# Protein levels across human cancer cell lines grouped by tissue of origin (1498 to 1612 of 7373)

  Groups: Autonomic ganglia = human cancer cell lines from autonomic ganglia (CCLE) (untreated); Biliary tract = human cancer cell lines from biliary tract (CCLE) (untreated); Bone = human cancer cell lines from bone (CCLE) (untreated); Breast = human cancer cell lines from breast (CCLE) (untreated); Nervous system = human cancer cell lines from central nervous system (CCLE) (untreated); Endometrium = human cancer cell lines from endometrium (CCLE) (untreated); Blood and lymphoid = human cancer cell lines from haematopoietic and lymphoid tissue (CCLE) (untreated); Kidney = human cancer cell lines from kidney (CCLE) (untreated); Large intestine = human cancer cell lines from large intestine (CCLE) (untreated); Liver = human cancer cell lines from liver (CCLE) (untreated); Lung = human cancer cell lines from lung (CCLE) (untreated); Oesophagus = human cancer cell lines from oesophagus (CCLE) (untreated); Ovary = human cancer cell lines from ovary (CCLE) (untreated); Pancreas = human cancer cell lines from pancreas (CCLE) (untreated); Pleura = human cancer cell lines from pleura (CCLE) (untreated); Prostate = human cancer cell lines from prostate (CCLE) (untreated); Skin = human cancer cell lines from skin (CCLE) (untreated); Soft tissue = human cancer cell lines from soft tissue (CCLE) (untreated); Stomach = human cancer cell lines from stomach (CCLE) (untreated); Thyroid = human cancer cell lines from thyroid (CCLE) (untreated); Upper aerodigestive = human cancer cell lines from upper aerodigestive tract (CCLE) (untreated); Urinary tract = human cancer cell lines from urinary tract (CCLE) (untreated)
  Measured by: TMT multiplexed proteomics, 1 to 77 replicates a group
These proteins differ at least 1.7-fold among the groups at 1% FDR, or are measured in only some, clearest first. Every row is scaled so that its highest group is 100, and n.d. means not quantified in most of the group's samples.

gene,name,Autonomic ganglia,Biliary tract,Bone,Breast,Nervous system,Endometrium,Blood and lymphoid,Kidney,Large intestine,Liver,Lung,Oesophagus,Ovary,Pancreas,Pleura,Prostate,Skin,Soft tissue,Stomach,Thyroid,Upper aerodigestive,Urinary tract
SIGIRR,Single Ig IL-1-related receptor,n.d.,n.d.,18,53,13,67,28,21,100,27,30,67,34,80,58,63,19,13,92,27,56,32
CDK2,Cyclin-dependent kinase 2,45,32,35,44,32,42,54,35,37,39,40,32,41,34,31,42,100,36,39,30,31,53
CMPK1,UMP-CMP kinase,39,28,30,48,38,35,100,58,63,47,42,32,41,39,27,51,47,38,50,36,33,41
PML,Protein PML,30,29,22,31,48,18,30,61,27,32,29,33,36,51,44,20,34,27,24,53,100,51
MISP3,Uncharacterized protein MISP3,18,50,n.d.,33,15,n.d.,n.d.,n.d.,81,38,34,23,n.d.,22,14,39,n.d.,20,100,9,n.d.,n.d.
TUBB6,Tubulin beta-6 chain,40,12,54,27,40,37,29,40,18,26,32,25,27,22,100,27,36,51,20,95,32,28
PSMB5,Proteasome subunit beta type-5,63,80,78,63,76,90,34,49,61,68,70,64,79,55,91,73,68,100,54,96,63,60
NUTF2,Nuclear transport factor 2,47,38,33,50,31,37,100,59,55,41,49,30,38,36,72,48,45,48,52,41,31,47
CCDC174,Coiled-coil domain-containing protein 174,52,44,53,58,42,50,100,53,74,58,54,57,60,52,52,59,55,47,75,37,47,50
SEC31A,Protein transport protein Sec31A,50,50,58,76,57,34,71,87,49,57,52,41,50,40,93,58,58,65,63,100,29,51
VAMP2,Vesicle-associated membrane protein 2,31,42,48,45,100,55,31,61,45,55,52,51,65,57,73,40,66,58,52,88,77,52
WDR91,WD repeat-containing protein 91,46,41,41,48,63,58,68,63,39,63,45,46,50,33,34,43,100,45,43,48,52,39
AIM1L,,7,4,16,n.d.,8,16,14,n.d.,50,n.d.,12,27,20,28,11,n.d.,n.d.,14,100,9,45,56
FAM83F,Protein FAM83F,n.d.,n.d.,n.d.,43,n.d.,n.d.,20,n.d.,75,n.d.,23,82,27,30,n.d.,54,n.d.,n.d.,54,15,100,45
CHEK1,Serine/threonine-protein kinase Chk1,41,26,48,42,36,44,100,35,50,47,46,37,31,36,62,46,42,45,37,37,29,40
HDGFL3,Hepatoma-derived growth factor-related protein 3,79,19,53,35,56,54,19,23,9,20,46,40,62,34,35,100,41,47,6,90,44,44
P4HTM,Transmembrane prolyl 4-hydroxylase,71,41,40,50,100,57,22,53,42,27,46,51,53,53,30,77,27,21,48,36,35,42
MAGED1,Melanoma-associated antigen D1,58,29,72,45,81,28,35,56,30,36,34,19,44,26,56,38,51,63,31,100,23,21
CLDN1,Claudin-1,20,36,59,48,21,69,16,48,38,53,41,48,88,80,79,38,25,13,32,56,100,53
TRPC4,Short transient receptor potential channel 4,46,60,14,n.d.,27,42,100,n.d.,n.d.,44,n.d.,40,46,43,56,44,n.d.,34,n.d.,34,39,n.d.
PDGFRB,Platelet-derived growth factor receptor beta,71,n.d.,100,n.d.,65,10,10,n.d.,n.d.,n.d.,n.d.,n.d.,14,n.d.,n.d.,7,n.d.,50,n.d.,7,12,n.d.
RANGRF,Ran guanine nucleotide release factor,39,33,24,n.d.,22,39,100,27,36,28,28,28,31,18,29,35,41,33,32,30,22,43
CPD,Carboxypeptidase D,28,100,26,32,52,53,24,56,30,50,48,36,33,59,36,59,33,49,31,42,47,39
AGTRAP,Type-1 angiotensin II receptor-associated protein,78,79,49,78,100,71,25,74,48,93,62,76,78,68,83,58,70,73,47,100,82,60
CEMIP2,Cell surface hyaluronidase CEMIP2,78,100,35,29,58,52,20,53,52,68,35,39,43,38,28,28,55,33,59,75,53,56
TPD52,Tumor protein D52,21,24,29,47,20,39,100,34,54,26,44,27,31,29,23,98,26,12,37,15,19,31
CD37,Leukocyte antigen CD37,n.d.,26,7,n.d.,n.d.,n.d.,100,n.d.,n.d.,n.d.,n.d.,n.d.,n.d.,n.d.,n.d.,n.d.,n.d.,8,n.d.,19,n.d.,n.d.
GALNT10,Polypeptide N-acetylgalactosaminyltransferase 10,12,100,22,32,48,24,15,48,24,29,30,23,29,30,43,33,19,27,32,56,23,24
CEACAM1,Cell adhesion molecule CEACAM1,20,68,12,22,18,21,21,11,81,29,22,27,21,100,17,24,72,26,45,14,48,41
C2orf49,Ashwin,100,31,50,44,34,47,78,39,47,42,45,52,53,51,34,53,47,46,42,25,57,57
CEACAM6,Cell adhesion molecule CEACAM6,7,3,n.d.,n.d.,3,4,4,n.d.,n.d.,n.d.,5,4,n.d.,12,2,3,n.d.,5,100,4,5,n.d.
DBN1,Drebrin,53,100,97,36,43,80,33,57,21,53,47,39,60,48,44,33,29,75,24,51,34,43
PSMB8,Proteasome subunit beta type-8,62,69,35,63,64,17,86,100,49,39,49,47,38,66,53,31,56,35,73,57,79,70
SCLY,Selenocysteine lyase,84,25,42,43,44,52,100,59,79,65,56,48,45,46,51,34,56,58,61,43,30,35
PTGR1,Prostaglandin reductase 1,24,7,27,28,43,32,13,55,25,46,38,31,33,26,100,51,24,33,18,71,27,22
BIRC5,Baculoviral IAP repeat-containing protein 5,62,26,60,49,29,62,100,23,49,43,46,67,53,43,13,34,31,32,36,19,46,57
NAGLU,Alpha-N-acetylglucosaminidase,28,100,15,25,31,20,14,26,23,27,22,19,21,22,28,16,31,34,23,22,19,20
PINX1,PIN2/TERF1-interacting telomerase inhibitor 1,66,43,80,35,33,61,100,33,53,47,58,58,53,41,33,42,57,52,49,27,72,53
PSMB9,Proteasome subunit beta type-9,35,32,16,37,52,15,100,53,28,26,33,19,20,52,36,11,37,32,36,38,62,43
VPS4A,Vacuolar protein sorting-associated protein 4A,68,32,53,57,52,53,100,59,64,43,56,41,37,48,68,49,66,43,51,55,43,45
GGT7,Glutathione hydrolase 7,54,68,64,43,100,56,18,45,25,47,35,33,39,37,24,42,55,74,33,36,33,37
PAK3,Serine/threonine-protein kinase PAK 3,48,30,34,47,42,39,100,51,54,37,43,39,41,41,54,41,45,41,49,38,32,37
FOSL2,Fos-related antigen 2,46,35,14,23,27,18,9,37,30,17,26,29,26,26,100,9,12,17,31,26,39,40
ATP1A1,Sodium/potassium-transporting ATPase subunit alpha-1,42,67,57,67,81,85,33,67,84,65,55,81,73,67,49,62,71,52,81,91,100,70
BCL11A,BCL11 transcription factor A,22,14,18,9,12,13,100,n.d.,25,n.d.,16,37,19,10,17,26,n.d.,16,17,12,40,10
IRF5,Interferon regulatory factor 5,n.d.,24,13,n.d.,21,24,100,n.d.,n.d.,n.d.,n.d.,n.d.,12,25,29,28,n.d.,11,n.d.,12,n.d.,n.d.
HPDL,4-hydroxyphenylpyruvate dioxygenase-like protein,47,15,100,33,14,19,35,20,98,17,36,50,51,40,11,22,28,11,46,11,33,17
DAB2IP,Disabled homolog 2-interacting protein,55,n.d.,44,61,55,68,27,39,60,47,42,65,71,62,73,45,60,46,39,100,83,36
SSBP3,Single-stranded DNA-binding protein 3,50,26,100,28,26,24,66,23,23,30,28,24,29,27,12,36,19,48,24,19,22,25
PTMS,Parathymosin,48,32,57,30,35,52,11,33,30,29,31,17,37,25,39,100,32,60,44,20,17,23
LEMD2,LEM domain-containing protein 2,62,87,69,68,100,66,36,80,49,81,69,67,84,70,49,48,58,56,73,83,95,76
MGRN1,E3 ubiquitin-protein ligase MGRN1,57,100,43,46,67,66,26,46,38,54,44,44,44,48,49,59,52,60,47,42,60,48
KTI12,Protein KTI12 homolog,80,22,44,44,41,39,100,54,55,48,54,54,52,47,54,60,61,56,54,42,40,74
AKR1C3,Aldo-keto reductase family 1 member C3,10,66,7,10,31,9,9,100,13,43,12,28,13,18,9,15,7,8,8,11,12,14
FZD1,Frizzled-1,35,71,100,42,59,42,18,63,26,20,36,49,40,36,25,n.d.,32,57,16,30,61,32
POC1B-GALNT4,Polypeptide N-acetylgalactosaminyltransferase,28,48,30,42,41,43,22,46,72,43,42,35,45,100,45,41,34,64,59,57,50,45
BUB1B,Mitotic checkpoint serine/threonine-protein kinase BUB1 beta,52,27,72,55,42,59,100,40,52,47,55,53,36,42,32,52,50,46,41,37,33,62
BICD2,Protein bicaudal D homolog 2,92,39,56,42,63,57,36,66,27,51,44,64,45,42,80,33,58,61,33,100,65,59
HSH2D,Hematopoietic SH2 domain-containing protein,7,n.d.,8,n.d.,9,n.d.,100,31,n.d.,12,17,13,13,17,n.d.,n.d.,20,7,21,11,13,12
POLR3K,DNA-directed RNA polymerase III subunit RPC10,61,35,51,54,28,46,100,35,51,47,52,57,55,44,28,80,52,47,53,34,50,47
VBP1,Prefoldin subunit 3,62,27,46,50,48,41,100,54,50,40,51,42,42,40,40,56,54,45,43,42,36,46
CSNK1A1,Casein kinase I isoform alpha,38,68,26,68,56,48,31,50,72,46,49,71,56,61,65,38,48,56,72,62,100,56
TEAD3,Transcriptional enhancer factor TEF-5,n.d.,n.d.,63,78,50,64,26,48,63,73,58,81,69,63,77,50,50,57,67,99,70,100
NPTN,Neuroplastin,48,56,49,52,100,66,31,53,38,64,51,69,47,53,48,59,51,55,48,60,90,66
NAA10,N-alpha-acetyltransferase 10,91,28,59,52,40,53,100,51,54,41,52,46,47,39,51,49,52,49,51,40,35,45
IKZF5,Zinc finger protein Pegasus,41,18,54,38,30,45,100,27,57,43,47,64,37,45,35,56,40,46,48,21,57,47
DOCK11,Dedicator of cytokinesis protein 11,75,36,23,39,42,36,100,46,43,35,42,22,38,25,54,38,40,28,36,91,31,35
SLC27A1,Long-chain fatty acid transport protein 1,29,85,39,55,92,37,29,42,45,37,39,34,47,58,52,49,100,74,46,84,50,47
CADM1,Cell adhesion molecule 1,76,74,66,16,100,11,13,65,11,74,32,9,31,15,26,47,40,9,9,22,18,29
PDE1C,"Dual specificity calcium/calmodulin-dependent 3',5'-cyclic nucleotide phosphodiesterase 1C",n.d.,n.d.,9,8,100,n.d.,6,11,n.d.,8,n.d.,n.d.,9,n.d.,10,n.d.,10,n.d.,n.d.,21,7,n.d.
PDZD11,PDZ domain-containing protein 11,69,84,42,53,46,58,27,91,80,86,51,61,58,100,35,65,34,31,75,39,60,83
RCC2,Protein RCC2,48,26,54,47,32,48,100,42,49,39,44,45,41,33,30,43,43,43,56,37,34,48
COBL,Protein cordon-bleu,41,92,12,25,15,42,14,16,56,21,28,27,33,47,14,100,19,15,62,8,20,18
CARD16,Caspase recruitment domain-containing protein 16,7,5,7,n.d.,72,6,100,21,n.d.,14,n.d.,10,18,8,44,5,40,6,28,28,45,n.d.
VMP1,Vacuole membrane protein 1,80,n.d.,78,70,100,94,29,74,57,67,68,54,63,81,50,68,73,89,68,100,85,58
INPP4B,Inositol polyphosphate 4-phosphatase type II,14,n.d.,21,55,23,20,22,35,40,16,32,44,28,100,65,32,85,64,69,33,42,32
STX2,Syntaxin-2,n.d.,46,43,15,28,24,14,28,19,23,26,13,24,23,100,22,23,25,16,26,17,17
ENO3,Beta-enolase,56,31,49,49,50,32,100,65,42,47,56,45,45,42,47,60,66,80,60,55,36,45
EPB41L2,Band 4.1-like protein 2,10,54,100,28,55,50,31,63,57,65,31,37,45,42,27,25,46,44,50,49,26,43
FOXO3,Forkhead box protein O3,50,17,48,58,38,36,100,51,62,44,47,53,41,47,43,47,38,35,47,24,45,48
SMAD3,Mothers against decapentaplegic homolog 3,25,34,19,17,24,24,23,55,25,26,24,15,25,36,100,11,17,25,20,60,25,27
CNIH4,Protein cornichon homolog 4,71,100,61,72,90,71,33,92,59,65,61,67,75,76,58,65,62,55,49,71,67,66
CYRIA,CYFIP-related Rac1 interactor A,n.d.,49,21,24,23,13,34,100,12,14,n.d.,n.d.,23,9,47,n.d.,11,8,9,15,9,n.d.
GSPT2,Eukaryotic peptide chain release factor GTP-binding subunit ERF3B,84,20,100,15,62,8,66,40,33,64,34,10,22,35,56,24,65,92,13,19,21,32
TRIM16,Tripartite motif-containing protein 16,30,42,18,41,79,24,16,81,39,25,36,100,33,28,45,21,18,21,51,51,74,36
SLC38A5,Sodium-coupled neutral amino acid transporter 5,18,20,45,21,17,12,100,n.d.,56,n.d.,22,16,17,26,22,20,17,19,33,15,56,32
BAG2,BAG family molecular chaperone regulator 2,55,8,100,27,59,77,66,48,43,58,62,52,61,42,57,25,31,49,32,29,47,41
MALSU1,Mitochondrial assembly of ribosomal large subunit protein 1,72,100,99,48,52,81,31,44,55,59,58,64,55,61,47,78,56,66,50,47,67,56
DOCK10,Dedicator of cytokinesis protein 10,16,23,29,24,50,21,69,58,24,31,31,26,27,22,68,33,55,33,24,100,26,28
LAPTM4A,Lysosomal-associated transmembrane protein 4A,n.d.,n.d.,62,n.d.,84,55,13,65,n.d.,n.d.,n.d.,41,n.d.,n.d.,100,49,n.d.,74,n.d.,41,n.d.,n.d.
AMIGO2,Amphoterin-induced protein 2,18,12,12,28,48,29,10,62,16,49,27,23,38,44,35,20,12,100,15,54,40,83
ACLY,ATP-citrate synthase,38,100,24,40,44,31,50,75,35,41,39,22,32,31,67,36,44,35,34,37,26,25
ARHGAP32,Rho GTPase-activating protein 32,33,40,73,58,40,55,26,31,100,46,47,61,37,58,33,53,37,45,81,39,56,49
AMPH,Amphiphysin,9,6,26,10,78,17,10,21,18,22,14,8,17,12,100,16,13,12,17,15,13,9
CYBRD1,Plasma membrane ascorbate-dependent reductase CYBRD1,n.d.,5,13,15,42,9,6,n.d.,9,17,13,10,22,14,100,4,15,16,7,42,15,24
ADGRL1,Adhesion G protein-coupled receptor L1,30,n.d.,n.d.,n.d.,15,n.d.,n.d.,n.d.,n.d.,n.d.,n.d.,n.d.,23,n.d.,22,n.d.,n.d.,100,13,n.d.,n.d.,n.d.
AKR1B10,Aldo-keto reductase family 1 member B10,n.d.,27,5,7,8,5,8,100,7,10,7,16,7,7,6,6,4,4,6,6,6,5
BRMS1L,Breast cancer metastasis-suppressor 1-like protein,67,53,100,60,42,78,36,33,43,54,61,75,62,51,39,77,44,64,45,50,53,60
ACO1,Cytoplasmic aconitate hydratase,21,17,15,23,27,18,27,42,29,26,24,15,16,22,92,20,21,20,24,100,14,18
DPEP1,Dipeptidase 1,7,n.d.,n.d.,n.d.,n.d.,n.d.,n.d.,n.d.,100,n.d.,n.d.,n.d.,n.d.,n.d.,11,n.d.,n.d.,n.d.,n.d.,57,n.d.,n.d.
ATP12A,Potassium-transporting ATPase alpha chain 2,35,71,58,64,82,84,33,66,74,68,56,81,70,78,50,59,70,55,79,83,100,61
MIPEP,Mitochondrial intermediate peptidase,28,100,32,43,43,44,24,42,51,36,40,53,39,45,46,34,54,55,48,47,48,49
PRKD2,Serine/threonine-protein kinase D2,52,64,43,63,48,40,100,71,59,62,53,55,55,53,33,44,54,49,51,65,57,50
DNAJB4,DnaJ homolog subfamily B member 4,37,16,45,20,40,21,20,52,16,31,38,32,29,17,100,21,27,42,18,60,28,24
DAP,Death-associated protein 1,47,28,46,49,30,36,100,54,68,41,45,25,29,30,63,42,35,32,65,55,22,64
ZFHX4,Zinc finger homeobox protein 4,100,n.d.,99,16,31,17,9,19,8,17,18,19,37,13,45,53,20,37,9,11,22,30
MAP1LC3A,Microtubule-associated protein 1 light chain 3 alpha,37,17,54,18,100,25,13,33,18,19,32,14,19,39,36,24,29,32,21,31,16,26
RUNX3,Runt-related transcription factor 3,n.d.,n.d.,100,n.d.,17,n.d.,66,n.d.,n.d.,n.d.,n.d.,n.d.,n.d.,n.d.,4,21,n.d.,20,n.d.,21,23,n.d.
INCENP,Inner centromere protein,64,26,100,59,36,57,84,28,56,54,59,73,62,49,18,45,43,38,36,29,62,49
SNX13,Sorting nexin-13,n.d.,64,34,43,100,29,24,35,37,36,38,40,35,40,n.d.,38,46,32,41,54,57,36
NR0B1,Nuclear receptor subfamily 0 group B member 1,n.d.,n.d.,100,1,n.d.,n.d.,n.d.,3,n.d.,2,n.d.,n.d.,n.d.,n.d.,n.d.,n.d.,2,n.d.,n.d.,n.d.,n.d.,1
NAGK,N-acetyl-D-glucosamine kinase,28,22,20,51,49,25,43,43,31,31,30,22,31,34,100,25,43,37,34,37,24,36
SNX18,Sorting nexin-18,23,24,100,34,40,25,28,18,19,22,24,24,25,21,45,18,37,16,28,33,22,28
TRIM3,Tripartite motif-containing protein 3,71,54,69,53,69,52,26,60,49,48,42,30,40,39,91,70,64,49,52,100,33,56
CFB,,n.d.,53,11,36,18,8,10,21,10,17,10,11,17,88,20,n.d.,11,8,29,14,100,26